# Plasma glycerophospholipids across stages of human nonalcoholic fatty liver disease

Plasma from adult surgical patients was grouped by liver biopsy as normal, steatosis, nonalcoholic steatohepatitis (NASH) or cirrhosis. Glycerophospholipids were measured by targeted mass spectrometry. Phosphatidylcholines and phosphatidylethanolamines in plasma are carried mostly on lipoproteins made by the liver.

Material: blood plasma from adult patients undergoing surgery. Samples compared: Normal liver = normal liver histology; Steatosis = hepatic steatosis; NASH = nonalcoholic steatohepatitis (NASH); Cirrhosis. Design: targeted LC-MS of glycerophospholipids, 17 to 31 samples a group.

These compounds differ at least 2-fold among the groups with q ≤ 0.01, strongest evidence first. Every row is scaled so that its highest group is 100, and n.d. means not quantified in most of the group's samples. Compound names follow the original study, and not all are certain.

- PC 36:4 — Normal liver = 89, Steatosis = 95, NASH = 100, Cirrhosis = 42
- PC 38:4 — Normal liver = 91, Steatosis = 100, NASH = 96, Cirrhosis = 40
- PC 38:6 — Normal liver = 85, Steatosis = 100, NASH = 86, Cirrhosis = 39
- PE 40:6 — Normal liver = 81, Steatosis = 100, NASH = 83, Cirrhosis = 38
- PE 38:4 — Normal liver = 90, Steatosis = 100, NASH = 93, Cirrhosis = 44
- PE 38:6 — Normal liver = 89, Steatosis = 100, NASH = 85, Cirrhosis = 42
- PC 40:6 — Normal liver = 94, Steatosis = 100, NASH = 91, Cirrhosis = 47
- PE 40:5 — Normal liver = 82, Steatosis = 100, NASH = 98, Cirrhosis = 49
- LPC 16:0 — Normal liver = 73, Steatosis = 100, NASH = 82, Cirrhosis = 45
- LPE 22:6 — Normal liver = 54, Steatosis = 100, NASH = 33, Cirrhosis = 31
- PE P-40:5 — Normal liver = 100, Steatosis = 55, NASH = 86, Cirrhosis = 48
- PE P-38:4 — Normal liver = 91, Steatosis = 32, NASH = 100, Cirrhosis = 49

Abundant polyunsaturated PC and PE species, such as PC 36:4, PC 38:4 and PE 38:6, sit at roughly 40–50% of their peak in cirrhosis, and many peak in steatosis. LPE 22:6 is markedly higher in steatosis than in the other groups. The plasmalogens PE P-38:4 and PE P-40:5 are lower in steatosis than in normal liver or NASH, and PE P-38:4 is lowest in steatosis.